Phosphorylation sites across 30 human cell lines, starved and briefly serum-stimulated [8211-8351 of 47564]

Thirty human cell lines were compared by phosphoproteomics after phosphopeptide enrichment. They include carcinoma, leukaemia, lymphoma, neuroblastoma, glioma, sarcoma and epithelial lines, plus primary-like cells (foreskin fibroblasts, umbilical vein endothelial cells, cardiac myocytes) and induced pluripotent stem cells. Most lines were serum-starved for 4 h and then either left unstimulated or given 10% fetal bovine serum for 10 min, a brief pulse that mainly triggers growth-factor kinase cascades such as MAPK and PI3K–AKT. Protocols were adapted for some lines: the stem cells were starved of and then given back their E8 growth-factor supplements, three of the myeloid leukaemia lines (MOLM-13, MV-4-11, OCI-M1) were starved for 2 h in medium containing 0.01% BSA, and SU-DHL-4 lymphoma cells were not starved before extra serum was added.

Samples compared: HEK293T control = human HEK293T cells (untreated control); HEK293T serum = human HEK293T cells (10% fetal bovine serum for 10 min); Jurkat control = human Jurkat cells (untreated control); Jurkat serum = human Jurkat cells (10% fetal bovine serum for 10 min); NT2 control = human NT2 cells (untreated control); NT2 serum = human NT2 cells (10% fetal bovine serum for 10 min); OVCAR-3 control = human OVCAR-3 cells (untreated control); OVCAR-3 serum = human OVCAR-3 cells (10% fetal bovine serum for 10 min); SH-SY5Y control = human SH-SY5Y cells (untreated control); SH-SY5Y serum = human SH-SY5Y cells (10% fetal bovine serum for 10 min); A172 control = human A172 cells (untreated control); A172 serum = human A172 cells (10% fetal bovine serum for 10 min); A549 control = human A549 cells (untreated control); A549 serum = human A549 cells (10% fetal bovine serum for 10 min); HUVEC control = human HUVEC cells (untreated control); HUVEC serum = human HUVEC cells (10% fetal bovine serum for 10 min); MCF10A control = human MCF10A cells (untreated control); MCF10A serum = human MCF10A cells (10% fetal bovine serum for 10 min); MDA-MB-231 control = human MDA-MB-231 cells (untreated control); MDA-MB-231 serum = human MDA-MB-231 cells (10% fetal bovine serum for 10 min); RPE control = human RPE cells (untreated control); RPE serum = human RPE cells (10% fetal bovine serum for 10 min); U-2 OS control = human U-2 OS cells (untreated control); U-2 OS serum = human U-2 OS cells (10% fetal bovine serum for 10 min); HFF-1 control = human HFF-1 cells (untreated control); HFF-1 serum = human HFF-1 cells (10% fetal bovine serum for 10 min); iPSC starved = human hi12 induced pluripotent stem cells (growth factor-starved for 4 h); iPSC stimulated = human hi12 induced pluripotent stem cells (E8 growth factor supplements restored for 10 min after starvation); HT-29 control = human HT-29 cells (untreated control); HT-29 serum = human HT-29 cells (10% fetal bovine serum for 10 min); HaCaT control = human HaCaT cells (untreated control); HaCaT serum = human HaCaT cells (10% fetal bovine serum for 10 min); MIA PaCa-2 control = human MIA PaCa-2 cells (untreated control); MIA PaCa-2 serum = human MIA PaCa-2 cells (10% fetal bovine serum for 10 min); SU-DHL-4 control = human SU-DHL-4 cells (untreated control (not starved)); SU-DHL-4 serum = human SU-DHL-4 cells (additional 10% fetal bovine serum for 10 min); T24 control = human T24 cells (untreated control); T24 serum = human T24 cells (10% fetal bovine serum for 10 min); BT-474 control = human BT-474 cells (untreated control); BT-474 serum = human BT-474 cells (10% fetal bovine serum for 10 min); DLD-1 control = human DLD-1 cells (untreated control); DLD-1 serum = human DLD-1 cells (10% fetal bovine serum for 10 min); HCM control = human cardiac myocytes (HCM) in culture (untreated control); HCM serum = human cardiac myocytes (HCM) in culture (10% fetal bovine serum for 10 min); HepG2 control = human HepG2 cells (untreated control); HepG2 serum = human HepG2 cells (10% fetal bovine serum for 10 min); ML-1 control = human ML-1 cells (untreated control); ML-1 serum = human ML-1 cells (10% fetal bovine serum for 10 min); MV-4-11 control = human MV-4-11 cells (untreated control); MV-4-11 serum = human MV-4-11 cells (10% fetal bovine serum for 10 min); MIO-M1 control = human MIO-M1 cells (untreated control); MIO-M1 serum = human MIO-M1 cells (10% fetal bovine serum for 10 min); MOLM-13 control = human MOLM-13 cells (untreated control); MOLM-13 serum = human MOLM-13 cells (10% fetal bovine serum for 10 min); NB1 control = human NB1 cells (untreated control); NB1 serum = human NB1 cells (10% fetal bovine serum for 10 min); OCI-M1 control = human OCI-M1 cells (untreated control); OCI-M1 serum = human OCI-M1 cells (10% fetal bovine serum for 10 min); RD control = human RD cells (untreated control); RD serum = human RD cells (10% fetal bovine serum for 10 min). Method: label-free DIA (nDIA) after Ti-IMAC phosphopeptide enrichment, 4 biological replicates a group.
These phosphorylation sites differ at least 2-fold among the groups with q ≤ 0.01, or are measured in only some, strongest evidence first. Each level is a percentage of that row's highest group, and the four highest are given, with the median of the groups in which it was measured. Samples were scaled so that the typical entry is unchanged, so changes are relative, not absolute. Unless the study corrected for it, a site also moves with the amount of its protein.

Gene	Site	Protein id	Name	Levels
LMNA	S5	P02545	Prelamin-A/C	MCF10A control (100), MCF10A serum (85), HaCaT serum (47), HaCaT control (42), median of 30 (1)
SAMHD1	T592	Q9Y3Z3	Deoxynucleoside triphosphate triphosphohydrolase SAMHD1	MV-4-11 control (100), MV-4-11 serum (96), T24 control (70), MDA-MB-231 serum (68), median of 58 (21)
SRRM2	S952	Q9UQ35	Serine/arginine repetitive matrix protein 2	MIA PaCa-2 control (100), HEK293T control (95), T24 serum (88), Jurkat control (87), median of 60 (25)
PDLIM1	S118	O00151	PDZ and LIM domain protein 1	HFF-1 serum (100), HaCaT serum (97), A172 serum (68), HepG2 serum (55), median of 50 (10)
STAT5A	Y694	P42229	Signal transducer and activator of transcription 5A	OCI-M1 serum (100), OCI-M1 control (83), MOLM-13 serum (77), MOLM-13 control (77), median of 14 (4)
GIT1	S410	Q9Y2X7	ARF GTPase-activating protein GIT1	RPE serum (100), MIA PaCa-2 serum (96), MIA PaCa-2 control (92), RPE control (86), median of 60 (23)
SMC2	S60	O95347	Structural maintenance of chromosomes protein 2	MDA-MB-231 serum (100), MDA-MB-231 control (81), A172 control (23), MIA PaCa-2 control (23), median of 40 (12)
ZFP36L2	S438	P47974	mRNA decay activator protein ZFP36L2	MCF10A control (100), MCF10A serum (69), MIO-M1 serum (42), HFF-1 control (41), median of 56 (8)
MFF	S155	Q9GZY8	Mitochondrial fission factor	HaCaT control (100), HT-29 control (74), HT-29 serum (61), HaCaT serum (58), median of 60 (6)
SCRIB	S1223	Q14160	Protein scribble homolog	HFF-1 serum (100), ML-1 serum (86), HCM serum (82), MIO-M1 serum (47), median of 48 (11)
SRRM1	S605	Q8IYB3	Serine/arginine repetitive matrix protein 1	NT2 control (100), HEK293T control (91), NT2 serum (67), HEK293T serum (58), median of 60 (3)
SRRM1	S607	Q8IYB3	Serine/arginine repetitive matrix protein 1	NT2 control (100), HEK293T control (91), NT2 serum (67), HEK293T serum (58), median of 60 (3)
TBC1D10A	S407	Q9BXI6	TBC1 domain family member 10A	HFF-1 control (100), HUVEC control (73), RPE control (57), HUVEC serum (44), median of 50 (15)
PHACTR4	T584	Q8IZ21	Phosphatase and actin regulator 4	ML-1 control (100), HepG2 control (88), RD control (67), HepG2 serum (62), median of 50 (9)
LYSMD1	S33	Q96S90	LysM and putative peptidoglycan-binding domain-containing protein 1	NB1 control (100), NB1 serum (86), SH-SY5Y control (60), SH-SY5Y serum (60), median of 52 (3)
DNMT1	S127	P26358	DNA (cytosine-5)-methyltransferase 1	OCI-M1 serum (100), OCI-M1 control (98), NT2 control (73), MOLM-13 serum (72), median of 60 (26)
CPEB2	S164	Q7Z5Q1	Cytoplasmic polyadenylation element-binding protein 2	A549 control (100), A549 serum (65), MDA-MB-231 control (46), NB1 control (39), median of 52 (8)
WIPF1	S276	O43516	WAS/WASL-interacting protein family member 1	MOLM-13 control (100), HCM control (75), MIO-M1 serum (62), HCM serum (53), median of 38 (8)
CBX3	S176	Q13185	Chromobox protein homolog 3	MOLM-13 serum (100), MOLM-13 control (92), SU-DHL-4 serum (85), Jurkat serum (70), median of 42 (17)
ENAH	S125	Q8N8S7	Protein enabled homolog	HCM control (100), HCM serum (91), HEK293T control (30), NT2 control (25), median of 50 (3)
TMEM51	T234	Q9NW97	Transmembrane protein 51	A549 serum (100), MCF10A serum (92), DLD-1 serum (91), HaCaT serum (63), median of 52 (9)
FARP1	S403	Q9Y4F1	FERM, ARHGEF and pleckstrin domain-containing protein 1	HFF-1 control (100), HepG2 control (74), HepG2 serum (69), HFF-1 serum (44), median of 46 (8)
PTPN21	S590	Q16825	Tyrosine-protein phosphatase non-receptor type 21	HFF-1 control (100), HFF-1 serum (80), U-2 OS control (54), RPE control (54), median of 44 (15)
TACC2	S2512	O95359	Transforming acidic coiled-coil-containing protein 2	MCF10A serum (100), A549 serum (74), HaCaT serum (64), A549 control (63), median of 54 (7)
IRS1	S374	P35568	Insulin receptor substrate 1	HFF-1 serum (100), HCM serum (91), U-2 OS serum (75), MDA-MB-231 serum (57), median of 40 (15)
NCOR1	T1484	O75376	Nuclear receptor corepressor 1	HepG2 control (100), NB1 control (95), HepG2 serum (84), BT-474 control (76), median of 52 (20)
SRGAP1	S416	Q7Z6B7	SLIT-ROBO Rho GTPase-activating protein 1	ML-1 serum (100), HFF-1 serum (99), MIA PaCa-2 serum (81), HFF-1 control (79), median of 36 (15)
MAML2	S1089	Q8IZL2	Mastermind-like protein 2	HFF-1 serum (100), HCM serum (81), HFF-1 control (75), HCM control (56), median of 46 (18)
WDR62	T1053	O43379	WD repeat-containing protein 62	iPSC stimulated (100), Jurkat serum (98), MDA-MB-231 serum (95), OCI-M1 control (83), median of 38 (42)
OGFR	S315	Q9NZT2	Opioid growth factor receptor	SU-DHL-4 serum (100), HaCaT control (92), HaCaT serum (76), T24 serum (72), median of 60 (12)
ABI2	S183	Q9NYB9	Abl interactor 2	HFF-1 control (100), RPE control (95), HCM serum (87), HT-29 control (86), median of 60 (42)
SECTM1	S206	Q8WVN6	Secreted and transmembrane protein 1	HFF-1 serum (100), HFF-1 control (73), HaCaT control (70), HaCaT serum (53), median of 22 (15)
SIPA1L3	S100	O60292	Signal-induced proliferation-associated 1-like protein 3	OVCAR-3 control (100), BT-474 control (51), HT-29 control (41), OVCAR-3 serum (40), median of 46 (4)
GAS2L3	S570	Q86XJ1	GAS2-like protein 3	T24 control (100), MIO-M1 control (97), DLD-1 control (97), MDA-MB-231 control (85), median of 56 (39)
TACC1	S248	O75410	Transforming acidic coiled-coil-containing protein 1	A549 serum (100), A549 control (95), HUVEC serum (69), T24 serum (68), median of 48 (22)
TET3	S504	O43151	Methylcytosine dioxygenase TET3	BT-474 control (100), BT-474 serum (91), NB1 control (62), MOLM-13 serum (61), median of 26 (9)
ZFYVE16	S815	Q7Z3T8	Zinc finger FYVE domain-containing protein 16	ML-1 serum (100), MDA-MB-231 serum (87), HEK293T serum (80), RD serum (68), median of 54 (31)
IGF2BP1	T446	Q9NZI8	Insulin-like growth factor 2 mRNA-binding protein 1	HepG2 control (100), HepG2 serum (87), NT2 control (57), iPSC starved (48), median of 16 (29)
ARID1B	S1942	Q8NFD5	AT-rich interactive domain-containing protein 1B	SH-SY5Y control (100), SH-SY5Y serum (90), BT-474 serum (68), iPSC stimulated (66), median of 50 (21)
AKAP13	S1642	Q12802	A-kinase anchor protein 13	SU-DHL-4 serum (100), A172 serum (58), HUVEC serum (57), U-2 OS serum (43), median of 36 (8)
SYT11	S134	Q9BT88	Synaptotagmin-11	NB1 serum (100), NB1 control (77), HCM serum (12), HCM control (10), median of 16 (5)
KANSL1	S827	Q7Z3B3	KAT8 regulatory NSL complex subunit 1	U-2 OS serum (100), SH-SY5Y serum (94), Jurkat control (94), Jurkat serum (88), median of 58 (40)
FAM89B	S37	Q8N5H3	Leucine repeat adapter protein 25	HUVEC control (100), HUVEC serum (87), HCM control (77), HFF-1 control (54), median of 36 (9)
CACNB3	S152	P54284	Voltage-dependent L-type calcium channel subunit beta-3	HFF-1 control (100), SH-SY5Y control (62), NB1 control (54), SH-SY5Y serum (47), median of 38 (16)
MAST2	S1644	Q6P0Q8	Microtubule-associated serine/threonine-protein kinase 2	HUVEC control (100), HCM control (84), MIA PaCa-2 serum (82), MIA PaCa-2 control (78), median of 44 (35)
KIF2A	S586	O00139	Kinesin-like protein KIF2A	A172 serum (100), iPSC stimulated (95), U-2 OS serum (77), Jurkat serum (72), median of 58 (24)
ESPL1	S1508	Q14674	Separin	HEK293T serum (100), iPSC stimulated (99), iPSC starved (94), NT2 serum (78), median of 56 (31)
RPGR	S418	Q92834	X-linked retinitis pigmentosa GTPase regulator	HUVEC control (100), HUVEC serum (67), Jurkat serum (58), MDA-MB-231 control (53), median of 54 (14)
FLNA	T2336	P21333	Filamin-A	MIO-M1 serum (100), HFF-1 serum (45), RPE serum (43), HFF-1 control (41), median of 54 (6)
SIPA1L3	S172	O60292	Signal-induced proliferation-associated 1-like protein 3	OVCAR-3 serum (100), A172 serum (98), A549 control (73), A549 serum (73), median of 46 (16)
PWWP2A	S116	Q96N64	PWWP domain-containing protein 2A	iPSC stimulated (100), iPSC starved (69), HepG2 control (49), SU-DHL-4 control (43), median of 36 (9)
HES1	S12	Q14469	Transcription factor HES-1	HaCaT control (100), HepG2 control (91), HaCaT serum (90), HepG2 serum (89), median of 34 (33)
PXN	S137	P49023	Paxillin	A172 serum (100), HCM serum (96), HFF-1 serum (84), A172 control (64), median of 52 (18)
GNG5	S6	P63218	Guanine nucleotide-binding protein G(I)/G(S)/G(O) subunit gamma-5	MIA PaCa-2 serum (100), MIA PaCa-2 control (76), MIO-M1 control (57), HT-29 control (49), median of 30 (18)
SH3BP1	S262	Q9Y3L3	SH3 domain-binding protein 1	HaCaT control (100), HaCaT serum (94), SU-DHL-4 control (87), SU-DHL-4 serum (79), median of 58 (25)
DERPC	S302	P0CG12	Decreased expression in renal and prostate cancer protein	HUVEC control (100), HUVEC serum (81), MCF10A control (77), MCF10A serum (40), median of 32 (17)
SLC38A2	Y41	Q96QD8	Sodium-coupled neutral amino acid symporter 2	HepG2 serum (100), HepG2 control (91), iPSC stimulated (45), MCF10A serum (38), median of 58 (9)
MAP1B	S1527	P46821	Microtubule-associated protein 1B	NB1 serum (100), NB1 control (97), SH-SY5Y control (29), SH-SY5Y serum (24), median of 30 (3)
PPRC1	S828	Q5VV67	Peroxisome proliferator-activated receptor gamma coactivator-related protein 1	OCI-M1 serum (100), OCI-M1 control (82), MIA PaCa-2 control (77), iPSC starved (75), median of 42 (48)
CCDC88C	S452	Q9P219	Protein Daple	SU-DHL-4 control (100), SU-DHL-4 serum (59), OVCAR-3 control (19), BT-474 control (13), median of 22 (4)
ZMYND8	S444	Q9ULU4	MYND-type zinc finger-containing chromatin reader ZMYND8	OCI-M1 control (100), OCI-M1 serum (86), NT2 control (74), NT2 serum (71), median of 58 (14)
CRACR2A	S440	Q9BSW2	EF-hand calcium-binding domain-containing protein 4B	MDA-MB-231 serum (100), MOLM-13 control (85), MOLM-13 serum (73), SU-DHL-4 control (47), median of 32 (22)
RFX5	S308	P48382	DNA-binding protein RFX5	SU-DHL-4 serum (100), SU-DHL-4 control (96), MCF10A serum (72), T24 serum (61), median of 26 (12)
CEP152	S1552	O94986	Centrosomal protein of 152 kDa	MOLM-13 serum (100), MOLM-13 control (87), MIO-M1 control (87), OVCAR-3 serum (80), median of 48 (24)
AHNAK	S4903	Q09666	Neuroblast differentiation-associated protein AHNAK	HFF-1 control (100), HFF-1 serum (92), MIO-M1 serum (79), HCM control (46), median of 38 (6)
E2F8	S358	A0AVK6	Transcription factor E2F8	SU-DHL-4 serum (100), SU-DHL-4 control (93), MDA-MB-231 serum (86), DLD-1 serum (85), median of 46 (41)
VPS11	S590	Q9H270	Vacuolar protein sorting-associated protein 11 homolog	HT-29 serum (100), HT-29 control (87), HCM control (49), HFF-1 control (45), median of 30 (9)
ITPRID2	S668	P28290	Protein ITPRID2	HT-29 control (100), HT-29 serum (85), T24 serum (48), T24 control (43), median of 40 (6)
EXPH5	S1768	Q8NEV8	Exophilin-5	HT-29 control (100), HaCaT control (92), HT-29 serum (88), OVCAR-3 control (52), median of 12 (48)
FAM193A	S985	P78312	Protein FAM193A	RPE serum (100), iPSC stimulated (98), A172 serum (94), HUVEC serum (90), median of 56 (49)
DMXL1	S1258	Q9Y485	DmX-like protein 1	HCM control (100), HCM serum (67), SU-DHL-4 control (65), MIO-M1 control (59), median of 48 (31)
KIF2C	S633	Q99661	Kinesin-like protein KIF2C	iPSC stimulated (100), Jurkat control (67), OCI-M1 serum (63), OCI-M1 control (61), median of 34 (15)
KIF21B	S1149	O75037	Kinesin-like protein KIF21B	MOLM-13 control (100), MOLM-13 serum (93), MV-4-11 control (70), MV-4-11 serum (70), median of 34 (15)
PKP2	T63	Q99959	Plakophilin-2	A172 control (100), A172 serum (82), DLD-1 control (66), DLD-1 serum (58), median of 44 (23)
PBRM1	S12	Q86U86	Protein polybromo-1	SU-DHL-4 serum (100), SU-DHL-4 control (92), HepG2 serum (78), MV-4-11 serum (72), median of 56 (41)
SEPTIN11	S17	Q9NVA2	Septin-11	HFF-1 serum (100), HFF-1 control (98), HCM control (34), HCM serum (29), median of 56 (11)
FOXK1	T436	P85037	Forkhead box protein K1	HT-29 serum (100), HT-29 control (95), SU-DHL-4 control (76), MV-4-11 serum (75), median of 60 (19)
FHIP1B	S582	Q8N612	FHF complex subunit HOOK-interacting protein 1B	HUVEC control (100), HUVEC serum (97), RPE serum (66), RPE control (56), median of 46 (22)
PARP4	S1507	Q9UKK3	Protein mono-ADP-ribosyltransferase PARP4	MCF10A serum (100), MCF10A control (80), RPE serum (77), RPE control (63), median of 48 (21)
TEX2	S222	Q8IWB9	Testis-expressed protein 2	HepG2 control (100), HepG2 serum (97), HCM serum (96), MIO-M1 serum (96), median of 56 (38)
OTUD4	S1024	Q01804	OTU domain-containing protein 4	Jurkat serum (100), Jurkat control (85), OVCAR-3 serum (64), U-2 OS serum (47), median of 48 (13)
FOXO3	S425	O43524	Forkhead box protein O3	HCM serum (100), MCF10A serum (99), HFF-1 serum (84), NB1 serum (56), median of 14 (35)
BUB1B	S543	O60566	Mitotic checkpoint serine/threonine-protein kinase BUB1 beta	NT2 control (100), NT2 serum (96), iPSC starved (92), Jurkat control (88), median of 60 (25)
TOP2B	T1292	Q02880	DNA topoisomerase 2-beta	U-2 OS serum (100), RPE serum (57), OCI-M1 serum (52), iPSC stimulated (46), median of 44 (5)
MAST4	S1292	O15021	Microtubule-associated serine/threonine-protein kinase 4	MCF10A serum (100), HUVEC serum (45), RPE serum (36), HCM serum (34), median of 32 (5)
MIA2	S1130	Q96PC5	Melanoma inhibitory activity protein 2	NB1 serum (100), RPE serum (73), HaCaT serum (73), A549 serum (67), median of 54 (16)
ARPP19	S104	P56211	cAMP-regulated phosphoprotein 19	MCF10A control (100), MCF10A serum (89), OVCAR-3 control (84), OVCAR-3 serum (58), median of 60 (6)
UTRN	S2213	P46939	Utrophin	HFF-1 serum (100), HCM serum (38), OVCAR-3 control (32), MIO-M1 serum (30), median of 38 (3)
NRBP1	S422	Q9UHY1	Nuclear receptor-binding protein	NB1 control (100), MIA PaCa-2 control (59), NB1 serum (59), MIA PaCa-2 serum (38), median of 60 (5)
CCP110	S366	O43303	Centriolar coiled-coil protein of 110 kDa	SH-SY5Y control (100), Jurkat serum (68), Jurkat control (62), SH-SY5Y serum (49), median of 48 (9)
ZNF407	S426	Q9C0G0	Zinc finger protein 407	SU-DHL-4 control (100), SU-DHL-4 serum (74), MOLM-13 serum (57), MOLM-13 control (38), median of 24 (6)
CAMSAP3	S334	Q9P1Y5	Calmodulin-regulated spectrin-associated protein 3	HT-29 serum (100), HT-29 control (92), BT-474 serum (48), OVCAR-3 serum (36), median of 44 (14)
LMO7	S1510	Q8WWI1	LIM domain only protein 7	HFF-1 control (100), HT-29 control (56), HT-29 serum (54), HFF-1 serum (48), median of 58 (6)
PTPRA	Y798	P18433	Receptor-type tyrosine-protein phosphatase alpha	MIA PaCa-2 serum (100), MIA PaCa-2 control (75), T24 serum (64), A549 serum (52), median of 58 (15)
FNIP1	S232	Q8TF40	Folliculin-interacting protein 1	NB1 serum (100), NB1 control (94), DLD-1 control (80), ML-1 serum (74), median of 46 (30)
RBM14	S620	Q96PK6	RNA-binding protein 14	MV-4-11 control (100), MV-4-11 serum (85), T24 control (60), MOLM-13 control (60), median of 54 (4)
ATRX	S1527	P46100	Transcriptional regulator ATRX	SH-SY5Y serum (100), Jurkat control (92), SH-SY5Y control (92), MIA PaCa-2 control (90), median of 58 (44)
DDX20	S703	Q9UHI6	Probable ATP-dependent RNA helicase DDX20	T24 serum (100), A549 control (82), A549 serum (82), HepG2 serum (72), median of 16 (50)
ASXL2	S395	Q76L83	Putative Polycomb group protein ASXL2	HaCaT control (100), HaCaT serum (82), HT-29 serum (59), SU-DHL-4 control (52), median of 56 (11)
SYTL3	S231	Q4VX76	Synaptotagmin-like protein 3	RD serum (100), RD control (85), NB1 serum (42), NB1 control (41), median of 38 (3)
NUMA1	S1834	Q14980	Nuclear mitotic apparatus protein 1	SH-SY5Y control (100), OCI-M1 control (82), SH-SY5Y serum (68), OCI-M1 serum (68), median of 48 (30)
KMT2B	S1887	Q9UMN6	Histone-lysine N-methyltransferase 2B	U-2 OS serum (100), OCI-M1 serum (75), DLD-1 serum (74), MOLM-13 serum (73), median of 28 (16)
CCDC125	S58	Q86Z20	Coiled-coil domain-containing protein 125	BT-474 serum (100), HEK293T control (96), T24 control (74), T24 serum (71), median of 58 (10)
ZNF496	S30	Q96IT1	Zinc finger protein 496	NT2 control (100), NT2 serum (93), BT-474 serum (41), iPSC starved (40), median of 40 (13)
PLIN3	S148	O60664	Perilipin-3	HCM control (100), HFF-1 serum (94), HCM serum (70), HFF-1 control (52), median of 42 (3)
PLEKHG3	S1000	A1L390	Pleckstrin homology domain-containing family G member 3	MCF10A control (100), iPSC starved (82), U-2 OS control (75), A549 control (72), median of 44 (11)
FAM53B	S179	Q14153	Protein FAM53B	OCI-M1 serum (100), OCI-M1 control (93), MV-4-11 serum (77), MV-4-11 control (69), median of 46 (16)
LASP1	T68	Q14847	LIM and SH3 domain protein 1	BT-474 serum (100), BT-474 control (89), HaCaT serum (23), MIO-M1 serum (20), median of 60 (6)
SORBS2	S239	O94875	Sorbin and SH3 domain-containing protein 2	HUVEC control (100), HUVEC serum (94), ML-1 control (81), ML-1 serum (69), median of 22 (4)
SRCAP	S2725	Q6ZRS2	Helicase SRCAP	HT-29 serum (100), MIA PaCa-2 serum (98), T24 serum (97), HaCaT serum (84), median of 42 (7)
PDE4D	S657	Q08499	3',5'-cyclic-AMP phosphodiesterase 4D	OCI-M1 control (100), OCI-M1 serum (84), ML-1 control (15), RD serum (14), median of 20 (4)
CEP131	S105	Q9UPN4	Centrosomal protein of 131 kDa	Jurkat control (100), Jurkat serum (95), iPSC starved (48), U-2 OS control (47), median of 50 (9)
CDC42BPG	S1550	Q6DT37	Serine/threonine-protein kinase MRCK gamma	BT-474 control (100), BT-474 serum (94), DLD-1 control (76), DLD-1 serum (70), median of 32 (10)
AHNAK	S2313	Q09666	Neuroblast differentiation-associated protein AHNAK	HCM control (100), HFF-1 control (95), HFF-1 serum (66), HCM serum (64), median of 50 (9)
BAZ2B	S556	Q9UIF8	Bromodomain adjacent to zinc finger domain protein 2B	MV-4-11 serum (100), MV-4-11 control (98), iPSC stimulated (64), iPSC starved (61), median of 40 (14)
TJP2	S966	Q9UDY2	Tight junction protein 2	HaCaT control (100), HT-29 control (100), HT-29 serum (85), T24 control (69), median of 58 (25)
TNS2	T1118	Q63HR2	Tensin-2	HFF-1 serum (100), HFF-1 control (67), HUVEC serum (44), HUVEC control (38), median of 26 (9)
PIP4K2B	S17	P78356	Phosphatidylinositol 5-phosphate 4-kinase type-2 beta	BT-474 serum (100), BT-474 control (100), T24 control (18), HT-29 serum (18), median of 58 (8)
DCX	S306	O43602	Neuronal migration protein doublecortin	SH-SY5Y control (100), SH-SY5Y serum (92), NB1 control (2), NB1 serum (2), median of 10 (<1)
NUAK2	S435	Q9H093	NUAK family SNF1-like kinase 2	A549 control (100), A549 serum (83), NT2 control (44), NT2 serum (42), median of 40 (11)
AHNAK	S3894	Q09666	Neuroblast differentiation-associated protein AHNAK	MIO-M1 control (100), MIO-M1 serum (91), HCM control (66), HFF-1 control (64), median of 40 (13)
GGCT	S136	O75223	Gamma-glutamylcyclotransferase	MV-4-11 serum (100), MV-4-11 control (53), BT-474 serum (43), BT-474 control (25), median of 28 (4)
EPB41L2	S627	O43491	Band 4.1-like protein 2	A172 serum (100), RD serum (74), HCM serum (72), A172 control (65), median of 34 (24)
OBSL1	S516	O75147	Obscurin-like protein 1	OCI-M1 control (100), OCI-M1 serum (86), RD serum (34), RD control (34), median of 16 (11)
FKBP15	S1114	Q5T1M5	FK506-binding protein 15	A172 serum (100), A172 control (87), Jurkat serum (85), iPSC stimulated (62), median of 60 (21)
EXPH5	T465	Q8NEV8	Exophilin-5	DLD-1 serum (100), DLD-1 control (89), HaCaT serum (87), MCF10A serum (75), median of 24 (4)
NFIC	S323	P08651	Nuclear factor 1 C-type	RPE serum (100), HFF-1 serum (97), A172 serum (93), A172 control (91), median of 60 (32)
MAGED2	T42	Q9UNF1	Melanoma-associated antigen D2	iPSC starved (100), iPSC stimulated (94), MIO-M1 control (70), U-2 OS control (52), median of 58 (12)
AHNAK2	S2666	Q8IVF2	Protein AHNAK2	RPE control (100), HCM control (85), HFF-1 control (78), A172 control (60), median of 28 (18)
PLEKHG3	S643	A1L390	Pleckstrin homology domain-containing family G member 3	MCF10A control (100), U-2 OS control (78), A549 control (69), U-2 OS serum (66), median of 54 (24)
DTX2	S236	Q86UW9	Probable E3 ubiquitin-protein ligase DTX2	MIO-M1 serum (100), MDA-MB-231 serum (63), A172 serum (50), ML-1 serum (40), median of 54 (6)
IRS2	S306	Q9Y4H2	Insulin receptor substrate 2	HFF-1 serum (100), ML-1 serum (97), HT-29 serum (94), OVCAR-3 serum (89), median of 56 (26)
ACIN1	S710	Q9UKV3	Apoptotic chromatin condensation inducer in the nucleus	SU-DHL-4 serum (100), T24 serum (57), SU-DHL-4 control (57), HaCaT serum (56), median of 60 (7)
SPAG9	S332	O60271	C-Jun-amino-terminal kinase-interacting protein 4	HaCaT control (100), MIA PaCa-2 control (100), MIA PaCa-2 serum (95), HaCaT serum (82), median of 20 (13)
PIH1D1	S173	Q9NWS0	PIH1 domain-containing protein 1	SU-DHL-4 control (100), SU-DHL-4 serum (68), OCI-M1 control (8), iPSC starved (7), median of 22 (3)
WWC2	T1004	Q6AWC2	Protein WWC2	HFF-1 control (100), A172 control (74), T24 control (70), A172 serum (68), median of 38 (32)
TBX3	S680	O15119	T-box transcription factor TBX3	NB1 control (100), NB1 serum (86), HFF-1 control (68), HFF-1 serum (61), median of 28 (10)
CYBRD1	T241	Q53TN4	Plasma membrane ascorbate-dependent reductase CYBRD1	HCM serum (100), HCM control (71), HFF-1 serum (46), HFF-1 control (23), median of 18 (4)
REPS1	S537	Q96D71	RalBP1-associated Eps domain-containing protein 1	MCF10A control (100), iPSC starved (85), MDA-MB-231 serum (83), Jurkat serum (75), median of 56 (25)
RIN1	S351	Q13671	Ras and Rab interactor 1	RPE control (100), MIO-M1 control (86), MIO-M1 serum (80), HFF-1 control (73), median of 54 (17)
PCNX3	S1909	Q9H6A9	Pecanex-like protein 3	OVCAR-3 control (100), OVCAR-3 serum (93), BT-474 serum (78), RPE control (78), median of 60 (21)